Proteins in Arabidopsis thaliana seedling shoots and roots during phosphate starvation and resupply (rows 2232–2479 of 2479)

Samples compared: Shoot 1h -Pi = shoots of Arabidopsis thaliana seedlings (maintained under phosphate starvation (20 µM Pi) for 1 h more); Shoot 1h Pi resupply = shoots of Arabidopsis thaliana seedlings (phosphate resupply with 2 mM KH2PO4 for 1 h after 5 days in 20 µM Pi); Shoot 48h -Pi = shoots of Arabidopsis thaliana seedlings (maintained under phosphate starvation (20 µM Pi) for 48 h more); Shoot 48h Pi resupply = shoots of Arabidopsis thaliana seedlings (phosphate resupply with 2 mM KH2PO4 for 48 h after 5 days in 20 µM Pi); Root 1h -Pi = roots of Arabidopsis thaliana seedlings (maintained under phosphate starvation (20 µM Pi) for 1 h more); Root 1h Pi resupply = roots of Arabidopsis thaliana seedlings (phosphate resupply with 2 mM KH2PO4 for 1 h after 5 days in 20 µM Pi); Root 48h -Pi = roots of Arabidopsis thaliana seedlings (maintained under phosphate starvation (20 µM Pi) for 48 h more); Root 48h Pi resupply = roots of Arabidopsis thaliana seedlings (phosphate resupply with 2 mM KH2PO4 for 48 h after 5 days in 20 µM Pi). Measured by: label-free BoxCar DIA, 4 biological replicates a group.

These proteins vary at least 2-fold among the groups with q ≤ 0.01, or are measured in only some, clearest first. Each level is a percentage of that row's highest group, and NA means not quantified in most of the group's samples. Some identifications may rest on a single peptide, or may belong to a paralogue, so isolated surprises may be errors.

Symbol	Protein id	Protein name	Shoot 1h -Pi	Shoot 1h Pi resupply	Shoot 48h -Pi	Shoot 48h Pi resupply	Root 1h -Pi	Root 1h Pi resupply	Root 48h -Pi	Root 48h Pi resupply
FGT1	F4IF36	Protein FORGETTER 1	NA	NA	NA	NA	89	100	46	70
SBT2.6	Q9SZV5	Subtilisin-like protease SBT2.6	62	72	44	100	29	32	33	30
At1g02335	Q9FZ27	Germin-like protein subfamily 2 member 2	81	92	100	65	59	40	47	43
GSTU27	Q9LZG7	Glutathione S-transferase U27	51	57	45	44	87	86	73	100
PPD3	Q9S720	PsbP domain-containing protein 3, chloroplastic	80	97	68	100	25	NA	NA	NA
BAM1	Q9LIR6	Beta-amylase 1, chloroplastic	63	46	34	66	100	87	99	87
At4g24930	Q9SW33	Thylakoid lumenal 17.9 kDa protein, chloroplastic	68	100	100	58	NA	NA	NA	NA
CSLD3/CSLD2	Q9M9M4	Cellulose synthase-like protein D3	70	45	42	59	100	90	97	97
FLS2	Q9FL28	LRR receptor-like serine/threonine-protein kinase FLS2	32	55	31	100	NA	NA	NA	NA
At5g39120/At5g39150/At5g39180	Q9FIC9	Germin-like protein subfamily 1 member 15	89	64	66	31	100	70	77	47
ABCG40	Q9M9E1	ABC transporter G family member 40	100	78	57	39	NA	NA	NA	NA
PHB2	Q9ZNT7	Prohibitin-2, mitochondrial	48	49	64	53	100	98	75	90
At5g56900	Q84WU9	Zinc finger CCCH domain-containing protein 64	90	61	42	61	97	100	85	80
AUX1	Q96247	Auxin transporter protein 1	61	50	34	51	73	100	77	74
MIK2	Q8VZG8	MDIS1-interacting receptor like kinase 2	85	85	100	84	47	49	45	66
ACO2	Q41931	1-aminocyclopropane-1-carboxylate oxidase 2	97	100	80	69	56	54	46	49
At5g24740	AT5G24740	VPS13-like protein	73	93	100	93	31	40	40	32
AIR12	Q94BT2	Auxin-induced in root cultures protein 12	93	81	100	69	50	44	66	51
RPL32A	P49211	Large ribosomal subunit protein eL32z	49	57	29	93	100	80	68	92
GEM	Q8S8F8	GLABRA2 expression modulator	41	47	55	60	86	100	97	91
At3g44820	Q9FYC8	BTB/POZ domain-containing protein At3g44820	100	70	67	29	38	47	45	29
P4H1	Q9ZW86	Prolyl 4-hydroxylase 1	36	53	86	34	100	91	72	72
At3g24670	Q9LJ42	Probable pectate lyase 10	87	42	34	33	73	100	72	86
PRXIIF	Q9M7T0	Peroxiredoxin-2F, mitochondrial	81	99	100	59	52	46	48	46
NAI2	Q9LSB4	TSA1-like protein	68	54	56	45	100	82	100	98
At2g34050	AT2G34050	ATP synthase mitochondrial F1 complex assembly factor 1	65	49	54	68	100	98	91	99
ACBP4	Q9MA55	Acyl-CoA-binding domain-containing protein 4	47	49	35	47	73	100	80	88
LRX4	Q9LHF1	Leucine-rich repeat extensin-like protein 4	48	53	58	100	49	52	34	34
NAP1	Q5S2C4	Protein NAP1	60	49	52	65	91	95	100	84
At5g04885	AT5G04885	Uncharacterized protein At5g04885	89	100	78	89	50	55	54	42
APS3	O23324	ATP-sulfurylase 3, chloroplastic	83	76	100	72	40	52	52	47
RH20	Q9C718	DEAD-box ATP-dependent RNA helicase 20	43	49	42	65	100	94	85	83
CYP71A21	Q9STL2	Cytochrome P450 71A21	32	41	67	100	NA	NA	NA	NA
At5g34940	Q9FZP1	Heparanase-like protein 3	74	94	83	40	100	92	95	85
At1g21440	AT1G21440	At1g21440	55	54	50	49	100	85	97	60
At5g11900	AT5G11900	Translation machinery-associated protein 22	92	82	100	66	65	68	46	43
At1g53710	AT1G53710	Calcineurin-like metallo-phosphoesterase superfamily protein	43	35	33	51	100	74	52	81
At1g07750	AT1G07750	AT1G07750 protein	95	74	87	49	97	100	88	93
RPL13D	Q9FF90	Large ribosomal subunit protein eL13x	45	43	52	73	78	100	100	94
At5g20550	AT5G20550	(thale cress) hypothetical protein	NA	NA	NA	NA	78	100	33	80
DPMS1	Q9LM93	Dolichol-phosphate mannosyltransferase subunit 1	47	46	63	54	89	94	100	90
AHASS2	Q9FFF4	Acetolactate synthase small subunit 2, chloroplastic	92	86	100	98	64	74	67	49
CPK1	Q06850	Calcium-dependent protein kinase 1	54	63	33	58	82	95	88	100
FMT	F4J5S1	Clustered mitochondria protein	48	63	57	100	66	81	70	71
EDS1	Q9SU72	Protein EDS1	57	64	100	52	58	51	44	43
MED25	Q7XYY2	Mediator of RNA polymerase II transcription subunit 25	92	100	42	66	59	47	35	32
BCAT4	Q9LE06	Methionine aminotransferase BCAT4	57	64	59	48	90	100	71	79
At5g11810	AT5G11810	Uncharacterized protein	39	45	68	57	82	83	100	84
CAR1	Q9FHP6	Protein C2-DOMAIN ABA-RELATED 1	84	71	100	40	99	81	75	63
OFUT39	Q0WUZ5	O-fucosyltransferase 39	41	45	37	63	78	100	63	76
At1g73620	AT1G73620	Pathogenesis-related thaumatin superfamily protein	46	50	37	33	90	98	100	72
TBL40	Q67XC4	Protein trichome birefringence-like 40	56	100	58	68	30	32	35	32
At5g27430	Q53YF3	Signal peptidase complex subunit 3B	32	45	58	31	100	91	78	81
At4g33500	Q93V88	Probable protein phosphatase 2C 62	68	69	75	100	NA	33	NA	NA
UCR1-1/UCR1-2	Q94JS0	Cytochrome b-c1 complex subunit Rieske-1, mitochondrial	66	60	55	48	90	100	93	94
RPN1B	Q6XJG8	26S proteasome non-ATPase regulatory subunit 2 homolog B	41	55	46	56	90	85	100	99
At1g62780	AT1G62780	Dimethylallyl, adenosine tRNA methylthiotransferase	45	68	31	100	NA	NA	NA	NA
At5g18400	Q8L7Z3	Anamorsin homolog	81	66	62	100	51	59	44	67
At1g59620	Q9LQ54	Probable disease resistance protein At1g59620	97	65	45	86	73	90	98	100
At3g15410	AT3G15410	Leucine-rich repeat (LRR) family protein	51	40	59	53	92	100	87	94
At1g11930	AT1G11930	Pyridoxal phosphate homeostasis protein	75	96	98	100	46	54	39	46
BCAT6	Q9LPM9	Branched-chain-amino-acid aminotransferase 6	100	84	100	49	81	94	83	57
PER10	Q9FX85	Peroxidase 10	39	37	34	36	62	100	54	79
LA1	Q93ZV7	La protein 1	58	43	49	100	69	64	61	97
AT3G09980.1	AT3G09980.1		66	78	86	100	48	34	63	49
At5g61910	AT5G61910	DCD (Development and Cell Death) domain protein	65	67	76	45	98	100	94	81
At2g23930	O82221	Probable small nuclear ribonucleoprotein G	51	35	73	52	77	84	98	100
CYTB5-C	Q9ZNV4	Cytochrome B5 isoform C	43	57	70	34	100	96	69	58
A36	Q4V3D2	Aspartic proteinase 36	NA	31	NA	NA	89	96	100	64
MAG2	Q9STU3	RINT1-like protein MAG2	100	58	36	42	42	79	65	84
PATL6	Q9SCU1	Patellin-6	82	76	100	74	60	63	48	51
At1g30720	Q9SA87	Berberine bridge enzyme-like 10	35	34	43	41	46	54	61	100
GLX2-2	O24496	Hydroxyacylglutathione hydrolase cytoplasmic	58	61	51	44	83	100	77	94
HLB1	Q9FHY8	Protein HLB1	69	46	53	51	100	84	69	86
MUR4/At4g20460/At5g44480	Q9SA77	UDP-arabinose 4-epimerase 1	NA	100	36	NA	73	61	88	82
RPS10B	Q9FFS8	Small ribosomal subunit protein eS10y	54	52	48	83	70	88	84	100
PAO3	Q9LYT1	Polyamine oxidase 3	54	69	57	100	50	52	43	44
At1g02360	AT1G02360	Glycoside hydrolase family 19 catalytic domain-containing protein	32	38	58	58	83	80	85	100
SHM5	Q9SVM4	Serine hydroxymethyltransferase 5	89	100	74	50	39	53	40	37
PAP12	Q38924	Fe(3+)-Zn(2+) purple acid phosphatase 12	100	92	91	47	77	72	74	47
PROC1	P54904	Pyrroline-5-carboxylate reductase	69	74	70	100	53	41	44	56
BIP2	Q39043	Heat shock 70 kDa protein BIP2	66	61	61	46	100	96	82	89
APXT	Q42593	L-ascorbate peroxidase T, chloroplastic	27	78	100	48	NA	NA	NA	NA
At4g23620	AT4G23620	Ribosomal protein L25/Gln-tRNA synthetase, anti-codon-binding domain-containing protein	75	54	45	76	95	100	91	88
PER21	Q42580	Peroxidase 21	54	43	54	67	95	83	95	100
At5g02230	AT5G02230	Haloacid dehalogenase-like hydrolase (HAD) superfamily protein	NA	NA	NA	NA	52	92	58	100
TIF3I1	Q38884	Eukaryotic translation initiation factor 3 subunit I	44	51	63	82	92	100	88	97
At5g06350	AT5G06350	TEX10-like TPR repeats domain-containing protein	49	36	52	41	94	93	100	81
TRX2	Q38879	Thioredoxin H2	49	50	53	56	83	98	97	100
BGLU26	O64883	Beta-glucosidase 26, peroxisomal	75	86	36	100	52	62	51	69
AT5G05480.1	AT5G05480.1		49	49	66	45	100	80	78	89
URE	Q9SR52	Urease	71	37	78	46	91	79	96	100
RPL2-N	P93311	Large ribosomal subunit protein uL2mz, N-terminal part	43	47	38	54	100	83	92	86
At4g10000	AT4G10000	Thioredoxin family protein	58	53	100	33	NA	NA	NA	NA
PHYB	P14713	Phytochrome B	62	58	48	47	98	85	98	100
TIF3K1	Q9SZA3	Eukaryotic translation initiation factor 3 subunit K	34	34	39	53	78	79	90	100
At3g52390	AT3G52390	At3g52390	59	46	34	49	70	92	67	100
At3g25290	Q9LSE7	Cytochrome b561 and DOMON domain-containing protein At3g25290	98	78	92	39	99	100	96	74
FDC2	Q9C7Y4	Ferredoxin C 2, chloroplastic	61	100	76	94	NA	NA	NA	NA
PER37	Q9LDN9	Peroxidase 37	57	41	39	42	100	97	81	95
MED23	F4I4P3	Mediator of RNA polymerase II transcription subunit 23	NA	52	NA	NA	98	69	100	70
At3g25700	AT3G25700	Eukaryotic aspartyl protease family protein	100	89	91	64	61	39	41	35
BRIX1-2	Q9C928	Ribosome biogenesis protein BRX1 homolog 2	37	57	45	100	57	60	38	34
MLO1	O49621	MLO-like protein 1	52	52	40	39	90	77	89	100
DHS2	Q00218	Phospho-2-dehydro-3-deoxyheptonate aldolase 2, chloroplastic	64	68	69	100	56	48	51	51
At1g29350	AT1G29350	RNA polymerase II degradation factor-like protein (DUF1296)	37	54	55	72	57	43	87	100
RPL36C	Q9LZ57	Large ribosomal subunit protein eL36x	36	52	37	60	80	83	82	100
ILR1	P54968	IAA-amino acid hydrolase ILR1	65	39	53	59	100	80	92	97
TFIIB1/TFIIB2	P48512	Transcription initiation factor IIB-1	87	56	43	82	63	85	100	98
AT5G45480.1	AT5G45480.1		57	46	48	44	100	95	79	91
At2g43580	O24598	Endochitinase At2g43580	85	100	38	40	NA	NA	NA	NA
AT1G19080.1	AT1G19080.1		56	100	84	81	42	48	53	53
At5g21060	AT5G21060	Homoserine dehydrogenase	69	52	63	47	92	100	77	92
APY2	Q9SPM5	Apyrase 2	72	57	38	76	98	81	77	100
At1g65270	AT1G65270	ER membrane protein complex subunit 10	47	44	52	73	82	100	88	87
LSM5	Q9FKB0	Sm-like protein LSM5	45	65	39	47	62	100	77	95
VAD1	F4HVW5	Protein VASCULAR ASSOCIATED DEATH 1, chloroplastic	100	84	80	75	48	41	40	45
STL2P	Q39221	SEC12-like protein 2	74	68	45	60	98	82	87	100
XK2	Q949W8	Xylulose kinase 2	89	100	91	88	48	46	51	51
At1g70570	AT1G70570	Anthranilate phosphoribosyltransferase	100	90	82	79	44	46	47	57
At5g47030	Q96252	ATP synthase subunit delta', mitochondrial	42	42	60	47	63	67	97	100
AT2G17930.1	AT2G17930.1		50	46	55	57	100	91	90	89
AAE18	Q84P17	Probable acyl-activating enzyme 18, peroxisomal	40	70	49	45	90	100	91	97
At1g53070	Q9LNN2	Lectin-like protein At1g53070	86	100	78	45	50	35	46	38
TIC32	A2RVM0	Short-chain dehydrogenase TIC 32, chloroplastic	40	55	43	49	82	99	97	100
RUS2	Q9SJX7	Protein root UVB sensitive 2, chloroplastic	79	100	81	97	49	47	43	36
GRF7	Q96300	14-3-3-like protein GF14 nu	53	46	65	45	74	100	84	78
NAP1;1	Q9SZI2	Nucleosome assembly protein 1;1	63	62	57	100	47	51	55	55
ADF2	Q39251	Actin-depolymerizing factor 2	100	85	78	66	60	50	52	54
ARP7	Q8L4Y5	Actin-related protein 7	80	42	71	48	91	100	97	90
RLP54	F4KHA2	Receptor-like protein 54	68	71	54	100	45	51	42	54
CYP81F4	Q9SZU1	Cytochrome P450 81F4	67	49	57	40	85	71	77	100
At2g32150	AT2G32150	Haloacid dehalogenase-like hydrolase (HAD) superfamily protein	NA	NA	NA	NA	38	45	39	100
RPL23A	P49690	Large ribosomal subunit protein uL14x/uL14z/uL14y	56	55	47	100	77	76	70	83
GSTU7	Q9ZW24	Glutathione S-transferase U7	100	84	84	75	60	49	78	61
At2g18330	AT2G18330	AAA-type ATPase family protein	70	77	63	35	73	96	89	100
FER3	Q9LYN2	Ferritin-3, chloroplastic	81	70	100	51	76	70	71	46
At5g65840	AT5G65840	Thioredoxin superfamily protein	42	72	100	38	NA	NA	NA	NA
CYP84A1	Q42600	Cytochrome P450 84A1	100	82	73	84	53	45	44	75
ORP3A	Q9LZM1	Oxysterol-binding protein-related protein 3A	65	60	53	47	98	100	89	95
RPS19A	Q9SGA6	Small ribosomal subunit protein eS19z	43	43	48	100	57	55	48	58
At2g33255	Q8RYE9	Haloacid dehalogenase-like hydrolase domain-containing protein At2g33255	100	85	66	92	50	36	56	63
CLT3	Q8RWL5	Protein CLT3, chloroplastic	80	97	100	95	54	51	49	42
PER20	Q9SLH7	Peroxidase 20	NA	NA	NA	NA	44	44	100	39
GRF5	P42645	14-3-3-like protein GF14 upsilon	72	63	67	38	89	93	100	92
SD11	O81833	G-type lectin S-receptor-like serine/threonine-protein kinase SD1-1	47	63	40	100	NA	NA	NA	NA
RBP45B	Q9SAB3	Polyadenylate-binding protein RBP45B	48	58	52	100	55	51	49	58
ACBP2	Q9STP8	Acyl-CoA-binding domain-containing protein 2	43	64	90	100	51	43	51	50
RBG6	Q9FZ84	Small ribosomal subunit protein mS86	53	45	44	56	91	78	78	100
At1g29040	AT1G29040	50S ribosomal protein L34	60	52	56	42	100	100	82	92
GSTT1	Q9ZRT5	Glutathione S-transferase T1	62	76	78	100	52	39	55	52
COB	Q94KT8	Protein COBRA	52	66	45	74	92	89	97	100
PLDGAMMA1	Q9T053	Phospholipase D gamma 1	62	55	67	48	99	85	100	99
At1g33610	AT1G33610	Uncharacterized protein	88	76	87	100	50	50	39	56
PRMT3	Q0WVD6	Probable protein arginine N-methyltransferase 3	NA	NA	NA	NA	22	66	100	55
At1g30890	AT1G30890	Integral membrane HRF1 family protein	67	48	42	43	100	84	93	88
AK1	Q9LYU8	Aspartokinase 1, chloroplastic	77	91	70	100	60	60	47	49
PDIL5-4	Q9T042	Protein disulfide-isomerase 5-4	42	53	79	68	100	77	80	89
FXG1	Q9FXE5	Alpha-L-fucosidase 3	72	100	42	74	NA	NA	NA	NA
NIC1	Q8S8F9	Nicotinamidase 1	49	52	40	47	63	62	76	100
At2g03820	AT2G03820	60S ribosomal export protein NMD3	47	59	55	100	55	53	44	52
ERD3	Q94II3	Probable methyltransferase PMT21	53	56	57	100	51	49	46	53
UGT76E11	Q9SNB1	UDP-glycosyltransferase 76E11	50	100	95	77	NA	NA	NA	NA
PUB52	Q9FKG6	U-box domain-containing protein 52	88	78	83	42	100	86	96	39
RPL35AC	Q9C912	Large ribosomal subunit protein eL33y	41	52	43	76	61	100	81	99
CSP2	Q41188	Cold shock protein 2	51	40	53	46	60	50	100	79
At5g48020	AT5G48020	2-oxoglutarate (2OG) and Fe(II)-dependent oxygenase superfamily protein	60	61	87	45	100	99	77	64
At1g64330	AT1G64330	At1g64330	100	90	98	66	63	53	61	39
SAC5	Q8RW97	Phosphoinositide phosphatase SAC5	74	62	79	49	100	70	86	95
RBR1	Q9LKZ3	Retinoblastoma-related protein 1	NA	NA	43	63	79	100	71	43
At1g23120	AT1G23120	Polyketide cyclase/dehydrase and lipid transport superfamily protein	100	72	41	44	100	68	68	83
rpoC2	P56764	DNA-directed RNA polymerase subunit beta''	35	96	84	100	NA	NA	43	NA
At1g69340	AT1G69340	(thale cress) hypothetical protein	65	61	70	49	90	98	100	95
At3g26450	AT3G26450	Major latex protein, putative	85	68	100	39	49	52	62	58
At5g66590	AT5G66590	(thale cress) hypothetical protein	63	57	62	42	100	85	67	66
AGP31	Q9FZA2	Non-classical arabinogalactan protein 31	64	70	56	47	100	90	72	70
UKL3	Q8VYB2	Uridine kinase-like protein 3	44	40	57	67	82	92	86	100
VAMP711	O49377	Vesicle-associated membrane protein 711	78	100	76	73	56	49	62	59
ATS3A	Q681K2	Embryo-specific protein ATS3A	81	77	79	46	95	89	83	100
VOZ2	Q9SLB9	Transcription factor VOZ2	NA	100	45	60	44	45	42	46
NRP2	Q8LC68	NAP1-related protein 2	49	55	41	98	86	83	92	100
At3g05600	AT3G05600	soluble epoxide hydrolase	43	100	97	77	NA	NA	NA	NA
At1g06840	C0LGD7	Probable LRR receptor-like serine/threonine-protein kinase At1g06840	63	58	56	49	100	84	91	97
At1g29840	AT1G29840	Alpha/beta-Hydrolases superfamily protein	NA	NA	100	78	49	93	72	NA
RPS10C	Q9LTF2	Small ribosomal subunit protein eS10x	54	54	49	100	65	68	52	74
APUM5	Q9LJX4	Pumilio homolog 5	61	57	56	44	92	100	88	85
At3g01520	Q8LGG8	Universal stress protein A-like protein	70	68	67	45	100	64	62	69
CYP71B5	O65784	Cytochrome P450 71B5	28	58	40	100	NA	NA	NA	NA
At5g61240	AT5G61240	Cf-5 disease resistance protein-like	100	94	93	95	46	55	52	61
PAT24	Q52T38	Protein S-acyltransferase 24	69	48	75	99	94	100	100	89
PPCS1	Q8GXR5	Phosphopantothenate--cysteine ligase 1	87	100	90	88	64	46	44	44
MED14	Q9SR02	Mediator of RNA polymerase II transcription subunit 14	NA	43	47	NA	57	58	100	78
At5g07340	Q38798	Calnexin homolog 2	79	68	100	83	48	55	53	52
PP2C42	Q0V7V2	Probable protein phosphatase 2C 42	48	67	60	57	89	98	93	100
At1g34750	Q9S9Z7	Probable protein phosphatase 2C 10	55	57	66	43	89	68	76	100
At5g35680	AT5G35680	Eukaryotic translation initiation factor 4C	43	49	48	100	54	60	61	70
PDIL5-2	Q94F09	Protein disulfide-isomerase 5-2	57	67	70	100	42	46	59	43
At1g07660	P59259	Histone H4	72	63	71	48	100	90	92	99
PAE3	O80731	Pectin acetylesterase 3	100	88	89	77	58	46	57	53
At5g61310	Q9FLK2	Probable cytochrome c oxidase subunit 5C-3	64	73	66	47	90	100	98	84
At4g18465	F4JRJ6	Probable pre-mRNA-splicing factor ATP-dependent RNA helicase DEAH9	47	66	61	68	85	96	100	86
TMN7	Q9LIC2	Transmembrane 9 superfamily member 7	68	49	53	49	98	87	100	98
BSL2	Q9SJF0	Serine/threonine-protein phosphatase BSL2	61	63	70	47	100	94	87	74
EXPA9	Q9LZ99	Expansin-A9	100	75	85	44	89	93	59	89
At5g44320	AT5G44320	Eukaryotic translation initiation factor 3 subunit D	54	48	56	74	81	98	86	100
SDH5	Q9SX77	Succinate dehydrogenase subunit 5, mitochondrial	60	77	56	48	91	100	90	85
JAL9	F4IB95	Jacalin-related lectin 9	73	64	44	51	100	94	92	85
At4g33380	AT4G33380	Apple domain-containing protein	NA	NA	NA	NA	44	64	100	43
At1g04190	AT1G04190	TPR3	50	72	46	80	87	96	88	100
MNS1	Q9C512	Mannosyl-oligosaccharide 1,2-alpha-mannosidase MNS1	62	47	64	71	93	93	88	100
MRL1	Q0WLC6	Pentatricopeptide repeat-containing protein MRL1, chloroplastic	NA	34	NA	100	NA	NA	NA	NA
AHL3/AHL4	Q9SB31	AT-hook motif nuclear-localized protein 3	NA	NA	NA	NA	100	35	94	47
PTP1	O82656	Protein-tyrosine-phosphatase PTP1	67	61	77	49	88	100	81	70
At5g17000	AT5G17000	2-alkenal reductase [NAD(P)(+)]	70	70	100	70	60	45	61	53
GASA4	P46690	Gibberellin-regulated protein 4	98	80	75	100	69	55	49	46
MCCB	Q9LDD8	Methylcrotonoyl-CoA carboxylase beta chain, mitochondrial	65	73	100	71	52	45	64	62
At5g39590	AT5G39590	(thale cress) hypothetical protein	76	100	78	85	57	48	53	55
CXE5	Q9FX94	Probable carboxylesterase 5	84	100	71	89	68	60	58	47
At3g07690	Q9S785	Glycerol-3-phosphate dehydrogenase [NAD(+)] At3g07690, cytosolic	55	48	57	66	98	82	100	95
At1g43190	Q6ICX4	Polypyrimidine tract-binding protein homolog 3	51	48	62	51	91	80	100	87
At4g05150	AT4G05150	Uncharacterized protein AT4g05150	52	58	57	47	89	100	93	95
FOX2	Q9FZC5	Berberine bridge enzyme-like 4	47	38	100	21	NA	NA	NA	NA
At5g19510	Q9SCX3	Elongation factor 1-beta 2	58	49	57	64	74	100	86	93
CURT1C	Q9M812	Protein CURVATURE THYLAKOID 1C, chloroplastic	47	78	70	100	NA	NA	NA	NA
At5g13560	AT5G13560	At5g13560	79	83	100	71	63	66	65	50
CGR2	Q9M2Y6	Probable pectin methylesterase CGR2	66	76	71	100	58	50	65	66
GCS1	F4HTM3	Mannosyl-oligosaccharide glucosidase GCS1	66	49	52	75	100	75	95	95
PRP39-1	Q93ZR3	Pre-mRNA-processing factor 39-1	49	57	62	63	77	74	100	87
At1g07440	P0DKI3	Tropinone reductase homolog At1g07440	72	39	75	100	NA	NA	NA	NA
At4g28740	AT4G28740	LOW PSII ACCUMULATION-like protein	60	66	50	100	55	NA	54	80
ACS12	Q8GYY0	Probable aminotransferase ACS12	70	100	72	62	56	50	54	52
FKBP16-1	Q944B0	Peptidyl-prolyl cis-trans isomerase FKBP16-1, chloroplastic	56	100	46	90	NA	NA	NA	NA
ADK	Q9ZUU1	Adenylate kinase 1, chloroplastic	NA	NA	27	100	67	49	40	100
At1g14890	AT1G14890	Plant invertase/pectin methylesterase inhibitor superfamily protein	NA	100	35	66	NA	NA	NA	NA
PEX11B	Q9STY0	Peroxisomal membrane protein 11B	25	91	53	100	NA	34	51	NA
PME2	Q42534	Pectinesterase 2	NA	NA	NA	NA	100	71	51	50
PER67	Q9LVL2	Peroxidase 67	69	79	100	64	NA	NA	NA	48
SSL1	F4IJZ6	Protein STRICTOSIDINE SYNTHASE-LIKE 1	100	42	NA	NA	40	69	66	59
ndhD	P26288	NAD(P)H-quinone oxidoreductase chain 4, chloroplastic	50	100	63	69	NA	NA	NA	NA
At3g61770	AT3G61770	(thale cress) hypothetical protein	NA	75	68	100	NA	NA	NA	NA
LCAT1	Q9FZI8	Lecithin-cholesterol acyltransferase-like 1	100	75	44	41	NA	NA	NA	NA
PNSL3	Q9SGH4	Photosynthetic NDH subunit of lumenal location 3, chloroplastic	100	55	63	61	46	NA	NA	NA
At2g24860	AT2G24860	At2g24860/F27C12.22	94	100	64	88	NA	NA	NA	NA
CHLG	Q38833	Chlorophyll synthase, chloroplastic	58	76	70	100	NA	NA	NA	NA
At1g48570	AT1G48570	RanBP2-type domain-containing protein	54	75	NA	100	59	56	76	53
SDH4	Q941A0	Succinate dehydrogenase subunit 4, mitochondrial	NA	NA	NA	NA	90	85	78	100
At1g71170	Q9C991	Probable 3-hydroxyisobutyrate dehydrogenase-like 2, mitochondrial	NA	NA	NA	NA	100	65	100	97
Y3IP1	Q9LU01	Ycf3-interacting protein 1, chloroplastic	97	100	70	83	NA	NA	NA	NA